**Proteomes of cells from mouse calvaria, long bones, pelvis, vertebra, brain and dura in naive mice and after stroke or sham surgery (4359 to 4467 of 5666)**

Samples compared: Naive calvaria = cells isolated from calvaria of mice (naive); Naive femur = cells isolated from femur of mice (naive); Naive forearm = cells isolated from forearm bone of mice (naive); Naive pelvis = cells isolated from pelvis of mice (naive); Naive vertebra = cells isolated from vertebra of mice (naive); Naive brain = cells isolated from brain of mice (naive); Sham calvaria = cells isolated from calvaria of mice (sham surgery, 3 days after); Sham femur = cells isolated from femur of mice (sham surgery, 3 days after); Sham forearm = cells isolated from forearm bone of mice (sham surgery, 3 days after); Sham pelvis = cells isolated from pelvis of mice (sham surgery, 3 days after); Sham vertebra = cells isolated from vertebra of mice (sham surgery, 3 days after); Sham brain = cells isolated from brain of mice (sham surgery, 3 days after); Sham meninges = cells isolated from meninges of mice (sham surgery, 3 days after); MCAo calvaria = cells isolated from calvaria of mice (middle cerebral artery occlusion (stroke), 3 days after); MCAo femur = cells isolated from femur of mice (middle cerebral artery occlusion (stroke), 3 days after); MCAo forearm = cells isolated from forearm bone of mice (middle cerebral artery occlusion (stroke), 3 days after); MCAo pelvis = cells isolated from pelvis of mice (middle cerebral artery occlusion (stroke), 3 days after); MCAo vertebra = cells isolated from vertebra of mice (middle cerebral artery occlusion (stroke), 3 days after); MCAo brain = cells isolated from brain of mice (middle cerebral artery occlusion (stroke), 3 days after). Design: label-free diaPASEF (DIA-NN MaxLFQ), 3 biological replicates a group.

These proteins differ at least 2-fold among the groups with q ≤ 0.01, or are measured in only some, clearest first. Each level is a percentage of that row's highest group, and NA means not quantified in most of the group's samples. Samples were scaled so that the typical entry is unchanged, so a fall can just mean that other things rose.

symbol,protein,Naive calvaria,Naive femur,Naive forearm,Naive pelvis,Naive vertebra,Naive brain,Sham calvaria,Sham femur,Sham forearm,Sham pelvis,Sham vertebra,Sham brain,Sham meninges,MCAo calvaria,MCAo femur,MCAo forearm,MCAo pelvis,MCAo vertebra,MCAo brain
Zfyve19,Abscission/NoCut checkpoint regulator,NA,38,36,41,30,28,NA,50,47,35,42,50,NA,NA,NA,100,NA,NA,61
Nudt8,Mitochondrial coenzyme A diphosphatase NUDT8,43,37,NA,35,47,35,NA,26,35,39,62,68,NA,NA,100,23,34,43,25
Fn3k,Fructosamine-3-kinase,49,NA,38,29,41,100,NA,36,35,39,28,54,NA,NA,NA,NA,NA,NA,81
Srp72,Signal recognition particle subunit SRP72,100,74,79,78,71,54,100,91,81,88,88,40,89,90,78,95,83,87,38
Banf1,Barrier-to-autointegration factor,58,100,100,98,98,39,53,84,82,83,93,59,77,60,58,84,82,66,77
Plxnb3,Plexin-B3,NA,NA,NA,NA,NA,100,NA,NA,NA,NA,NA,43,NA,NA,NA,NA,NA,NA,79
Sla,Src-like-adapter,NA,29,48,NA,NA,NA,NA,43,NA,30,38,NA,NA,NA,100,57,55,100,NA
Tp53bp1,TP53-binding protein 1,55,69,56,53,45,43,30,64,87,71,59,46,100,38,78,48,57,28,33
Uckl1,Uridine-cytidine kinase-like 1,NA,34,40,35,36,100,NA,39,NA,NA,NA,69,NA,NA,NA,29,45,60,45
Nqo1,NAD(P)H dehydrogenase [quinone] 1,61,51,29,74,98,83,NA,44,44,31,42,75,100,NA,NA,26,31,69,NA
Abraxas2,BRISC complex subunit Abraxas 2,35,45,46,39,39,50,NA,47,46,54,55,62,NA,84,100,63,69,63,68
Ralb,Ras-related protein Ral-B,49,39,40,38,33,46,100,47,54,52,67,42,67,48,67,53,48,60,41
Gbp7,Guanylate-binding protein 7,29,46,44,49,36,100,48,41,38,41,42,95,NA,34,34,42,36,25,69
Matr3,Matrin-3,63,97,90,87,73,42,75,99,85,87,73,71,100,65,60,86,68,56,40
Pcp4,Calmodulin regulator protein PCP4,NA,NA,NA,NA,NA,52,NA,NA,NA,NA,NA,77,NA,NA,NA,NA,NA,NA,100
Bmpr2,Bone morphogenetic protein receptor type-2,NA,NA,NA,NA,NA,100,NA,NA,NA,NA,NA,39,NA,NA,NA,NA,NA,NA,63
Rdh11,Retinol dehydrogenase 11,79,39,46,46,44,96,NA,51,43,44,46,77,NA,NA,100,57,62,81,62
Nudcd1,NudC domain-containing protein 1,92,100,89,89,83,75,98,58,45,59,46,68,NA,65,81,70,85,52,43
Vbp1,Prefoldin subunit 3,41,56,50,56,42,54,40,68,64,57,56,66,NA,45,38,63,67,40,100
Esyt2,Extended synaptotagmin-2,66,46,52,49,59,53,73,54,48,47,64,51,100,54,62,61,60,65,41
Adsl,Adenylosuccinate lyase,97,86,95,91,79,57,80,68,83,89,82,55,59,100,86,79,81,85,40
Ptbp3,Polypyrimidine tract-binding protein 3,73,67,76,66,61,NA,99,75,81,63,76,NA,33,98,53,100,85,67,NA
Mrps10,Small ribosomal subunit protein uS10m,NA,NA,NA,NA,58,33,NA,62,73,59,77,100,NA,NA,NA,NA,NA,84,24
Scyl2,SCY1-like protein 2,51,44,39,32,40,100,NA,38,45,40,36,60,NA,29,83,48,44,37,63
Ctdsp1,Carboxy-terminal domain RNA polymerase II polypeptide A small phosphatase 1,54,78,69,80,64,28,NA,97,67,91,100,46,NA,NA,NA,55,67,46,31
Slc5a6,Sodium-dependent multivitamin transporter,NA,NA,NA,NA,NA,NA,NA,NA,NA,NA,NA,33,100,NA,NA,NA,NA,NA,26
Dgka,Diacylglycerol kinase alpha,NA,NA,31,NA,NA,87,NA,32,36,28,36,100,NA,57,NA,37,32,49,38
Rock1,Rho-associated protein kinase 1,67,92,78,85,75,NA,91,100,91,88,71,50,NA,68,54,84,73,63,45
Rragc,Ras-related GTP-binding protein C,88,59,76,55,54,100,NA,47,58,30,30,NA,NA,NA,61,48,70,52,52
Mpig6b,Megakaryocyte and platelet inhibitory receptor G6b,47,92,100,54,54,NA,NA,69,71,58,36,NA,NA,NA,52,60,40,41,NA
Map4k1,Mitogen-activated protein kinase kinase kinase kinase 1,42,33,45,44,39,NA,66,41,40,38,28,NA,NA,44,100,48,38,38,NA
Cldn10,Claudin-10,NA,NA,NA,NA,NA,31,NA,NA,NA,NA,NA,100,NA,NA,NA,NA,NA,NA,55
Camkk1,Calcium/calmodulin-dependent protein kinase kinase 1,NA,NA,NA,NA,NA,82,NA,NA,NA,NA,NA,49,NA,NA,NA,NA,NA,NA,100
Zc3h11a,Zinc finger CCCH domain-containing protein 11A,42,87,65,79,64,NA,37,93,100,84,65,NA,NA,66,59,69,62,55,NA
Ptpn13,Tyrosine-protein phosphatase non-receptor type 13,77,73,77,70,67,63,37,65,46,61,49,45,28,100,40,84,86,67,67
Thoc6,THO complex subunit 6 homolog,63,43,46,38,40,NA,97,48,37,40,38,30,60,59,100,49,52,47,NA
Igkv10-96,Immunoglobulin kappa variable 10-96,87,NA,57,NA,72,NA,NA,81,100,65,75,24,NA,NA,NA,NA,NA,NA,NA
Crtc2,CREB-regulated transcription coactivator 2,NA,69,94,74,NA,NA,NA,60,100,73,45,NA,NA,NA,61,37,49,39,NA
Mcfd2,Multiple coagulation factor deficiency protein 2 homolog,76,57,57,44,66,NA,NA,74,73,63,95,89,100,NA,64,24,37,NA,69
Smyd5,Protein-lysine N-trimethyltransferase SMYD5,52,47,45,35,48,53,49,51,88,59,56,34,NA,NA,100,56,53,44,73
Champ1,Chromosome alignment-maintaining phosphoprotein 1,39,95,87,100,76,40,54,81,82,91,50,45,NA,49,47,75,57,29,28
Swi5,DNA repair protein SWI5 homolog,NA,70,78,62,56,NA,100,71,61,64,52,NA,NA,91,NA,53,47,52,41
Oard1,ADP-ribose glycohydrolase OARD1,45,45,59,50,46,NA,81,40,37,46,42,NA,NA,62,100,56,61,55,NA
Ccm2,Cerebral cavernous malformations protein 2 homolog,66,71,69,66,58,34,48,53,69,57,47,47,NA,52,100,52,54,43,41
Ube2z,Ubiquitin-conjugating enzyme E2 Z,73,61,63,59,53,68,87,64,64,59,60,41,NA,100,84,84,85,77,86
Slc4a2,Anion exchange protein 2,75,76,74,55,82,NA,NA,65,70,67,69,NA,NA,NA,100,50,64,64,28
Flad1,FAD synthase,73,42,59,61,63,90,NA,49,43,44,60,100,NA,NA,82,44,50,65,73
Tor1aip2,Torsin-1A-interacting protein 2,100,48,50,39,50,NA,NA,57,68,66,58,29,92,NA,66,43,48,52,NA
Far2,Fatty acyl-CoA reductase 2,NA,NA,NA,NA,NA,NA,NA,44,54,42,53,NA,NA,NA,100,NA,52,81,NA
Lsm7,U6 snRNA-associated Sm-like protein LSm7,57,74,81,78,61,57,76,95,96,82,65,34,31,74,100,79,80,64,48
Spen,Msx2-interacting protein,NA,43,46,36,50,NA,NA,35,50,35,27,100,NA,NA,59,39,39,23,NA
Klhl25,Kelch-like protein 25,NA,NA,14,25,NA,NA,NA,21,20,15,NA,NA,NA,19,NA,NA,81,100,NA
Fdps,Farnesyl pyrophosphate synthase,78,52,53,49,46,50,79,100,78,70,91,89,41,85,77,79,80,61,66
Ube2k,Ubiquitin-conjugating enzyme E2 K,54,74,70,66,58,48,57,78,64,60,61,66,NA,79,40,87,100,75,70
Pheta2,Sesquipedalian-2,NA,91,100,NA,NA,NA,NA,16,41,NA,24,NA,NA,NA,71,NA,NA,NA,NA
Fhod1,FH1/FH2 domain-containing protein 1,38,56,50,50,51,NA,63,47,47,42,47,NA,NA,NA,100,46,38,49,NA
Slc9a8,Sodium/hydrogen exchanger 8,NA,26,NA,NA,NA,NA,NA,NA,NA,21,NA,NA,NA,NA,55,100,85,NA,NA
Lin9,Protein lin-9 homolog,NA,95,69,89,75,NA,NA,77,70,69,64,NA,NA,NA,100,63,72,39,NA
Camsap2,Calmodulin-regulated spectrin-associated protein 2,24,33,30,35,21,35,40,28,47,47,63,47,25,NA,100,62,47,39,26
Nfat5,Nuclear factor of activated T-cells 5,NA,51,52,34,34,NA,NA,30,85,62,100,NA,NA,NA,50,63,35,NA,55
Wipf3,WAS/WASL-interacting protein family member 3,NA,NA,NA,NA,NA,32,NA,NA,NA,NA,NA,100,NA,NA,NA,NA,NA,NA,80
Anks1b,Ankyrin repeat and sterile alpha motif domain-containing protein 1B,NA,NA,NA,NA,NA,100,NA,NA,NA,NA,NA,50,NA,NA,NA,NA,NA,NA,66
Gabra3,Gamma-aminobutyric acid receptor subunit alpha-3,NA,NA,NA,NA,NA,75,NA,NA,NA,NA,NA,100,NA,NA,NA,NA,NA,NA,50
Brd3,Bromodomain-containing protein 3,NA,69,58,73,50,NA,75,83,100,85,95,NA,NA,NA,92,56,68,63,NA
Dck,Deoxycytidine kinase,83,92,96,100,66,NA,80,70,74,75,43,NA,NA,NA,56,58,63,55,NA
Nacc1,Nucleus accumbens-associated protein 1,47,55,68,46,53,30,NA,55,54,63,43,NA,NA,NA,100,48,94,49,NA
Itgb7,Integrin beta-7,NA,41,56,55,44,60,NA,47,48,67,60,NA,NA,79,81,100,74,57,NA
Fry,Protein furry homolog,44,43,50,49,47,100,NA,38,40,44,38,66,NA,NA,89,35,45,45,74
Tex264,Testis-expressed protein 264 homolog,NA,NA,NA,NA,NA,62,NA,25,NA,NA,37,66,100,NA,NA,23,24,34,54
Fanci,Fanconi anemia group I protein homolog,56,43,43,34,48,NA,37,37,40,37,35,NA,NA,37,37,90,55,30,100
Capn7,Calpain-7,NA,38,39,NA,NA,100,NA,26,42,NA,30,46,NA,NA,NA,NA,NA,33,35
Arhgef7,Rho guanine nucleotide exchange factor 7,75,31,28,32,26,62,100,29,32,26,31,76,59,50,33,40,30,29,94
Mbd3,Methyl-CpG-binding domain protein 3,NA,95,72,79,62,NA,NA,100,70,85,67,47,NA,85,88,83,88,67,44
Vcpkmt,Protein N-lysine methyltransferase METTL21D,NA,NA,NA,NA,NA,100,NA,NA,36,NA,32,NA,NA,NA,50,29,41,NA,100
Rab3il1,Guanine nucleotide exchange factor for Rab-3A,88,100,84,97,72,NA,NA,73,45,41,35,NA,NA,NA,NA,53,46,50,NA
Sncg,Gamma-synuclein,NA,NA,NA,NA,41,31,NA,NA,NA,NA,62,60,NA,NA,NA,NA,NA,56,100
Tinagl1,Tubulointerstitial nephritis antigen-like,46,68,100,43,65,37,59,57,98,58,59,31,65,51,50,68,50,45,27
Surf4,Surfeit locus protein 4,56,35,35,34,52,33,60,34,35,32,51,32,100,59,34,40,44,50,31
Tfb1m,"Dimethyladenosine transferase 1, mitochondrial",78,60,51,49,82,70,NA,58,34,60,63,74,NA,NA,100,31,84,66,47
Maz,Myc-associated zinc finger protein,NA,55,51,41,47,NA,NA,31,50,37,30,NA,NA,NA,100,30,47,NA,NA
Gria2,Glutamate receptor 2,NA,NA,NA,NA,NA,100,NA,NA,NA,NA,NA,74,NA,NA,NA,NA,NA,NA,58
Dnttip2,Deoxynucleotidyltransferase terminal-interacting protein 2,52,100,74,81,74,NA,53,95,83,72,63,34,99,81,72,83,66,58,37
Synpo2l,Synaptopodin 2-like protein,NA,NA,NA,92,79,NA,NA,NA,40,NA,76,NA,NA,NA,NA,NA,NA,100,NA
Ncapd2,Condensin complex subunit 1,65,66,65,65,54,NA,35,70,79,65,62,NA,NA,38,100,71,68,60,NA
Rexo2,"Oligoribonuclease, mitochondrial",46,63,54,59,55,47,NA,81,51,40,42,81,46,58,47,74,68,49,100
Nadsyn1,Glutamine-dependent NAD(+) synthetase,56,51,34,53,80,93,68,39,36,41,68,NA,64,100,57,67,66,96,78
Mdn1,Midasin,NA,75,79,50,58,31,NA,100,99,90,89,NA,NA,NA,100,86,88,74,56
Tnip1,TNFAIP3-interacting protein 1,68,83,60,89,51,47,44,93,69,100,53,38,NA,NA,55,70,44,39,69
Prkag1,5'-AMP-activated protein kinase subunit gamma-1,79,100,79,72,84,77,51,37,50,44,42,42,NA,NA,45,50,66,45,32
Sigmar1,Sigma non-opioid intracellular receptor 1,65,NA,NA,NA,39,61,NA,31,26,35,47,89,100,NA,NA,NA,36,50,43
Rnf113a2,Ring finger protein 113A2,NA,77,68,65,48,NA,NA,89,70,54,55,NA,NA,NA,100,82,68,66,NA
Hectd4,HECT domain E3 ubiquitin protein ligase 4,79,57,52,63,45,78,NA,46,59,66,45,100,NA,NA,79,48,38,46,67
Slc4a3,Anion exchange protein 3,NA,NA,NA,NA,NA,40,NA,NA,NA,NA,NA,52,NA,NA,NA,NA,100,NA,40
Wdr47,WD repeat-containing protein 47,NA,NA,NA,NA,NA,56,NA,68,100,NA,NA,58,NA,NA,53,22,NA,37,72
Wdr26,WD repeat-containing protein 26,100,84,84,79,70,89,71,65,61,65,53,55,37,78,68,76,73,69,48
Ogfr,Opioid growth factor receptor,65,57,62,50,40,27,100,61,84,58,67,58,NA,55,38,56,72,49,44
Polr2d,DNA-directed RNA polymerase II subunit RPB4,60,100,98,91,81,37,NA,77,72,84,57,43,NA,82,78,91,70,60,41
Reep2,Receptor expression-enhancing protein 2,NA,NA,NA,NA,NA,51,NA,NA,NA,NA,NA,100,NA,NA,NA,NA,NA,NA,59
Ubxn1,UBX domain-containing protein 1,45,96,89,94,65,46,91,100,83,72,66,81,NA,87,40,74,64,47,84
Ahsa1,Activator of 90 kDa heat shock protein ATPase homolog 1,86,95,100,94,82,92,78,81,79,76,81,80,41,88,74,92,91,81,92
Kera,Keratocan,32,NA,74,62,99,NA,NA,49,NA,NA,52,NA,33,NA,NA,66,NA,100,NA
Bicd2,Protein bicaudal D homolog 2,32,61,54,46,43,55,NA,49,47,46,42,34,NA,NA,100,48,49,40,28
Fam234a,Protein FAM234A,40,37,35,46,55,55,NA,39,37,34,45,69,100,NA,62,57,51,43,84
Zeb2,Zinc finger E-box-binding homeobox 2,100,86,80,90,66,NA,NA,47,50,63,47,NA,NA,NA,69,42,31,41,NA
Frg1,Protein FRG1,67,80,67,81,59,NA,63,72,87,100,62,NA,NA,54,44,50,50,44,NA
Cstf2/Cstf2t,Cleavage stimulation factor subunit 2,73,94,81,70,50,28,49,100,79,81,58,89,NA,81,61,78,76,73,46
Dusp23,Dual specificity protein phosphatase 23,NA,41,49,48,58,38,NA,33,39,43,56,31,NA,NA,100,35,51,71,27
Tbl1x,F-box-like/WD repeat-containing protein TBL1X,61,55,56,52,45,47,54,47,76,45,51,NA,100,NA,53,39,41,40,26
Mrps18c,Small ribosomal subunit protein bS18m,NA,NA,29,NA,30,34,NA,NA,70,43,100,49,NA,NA,NA,NA,NA,39,45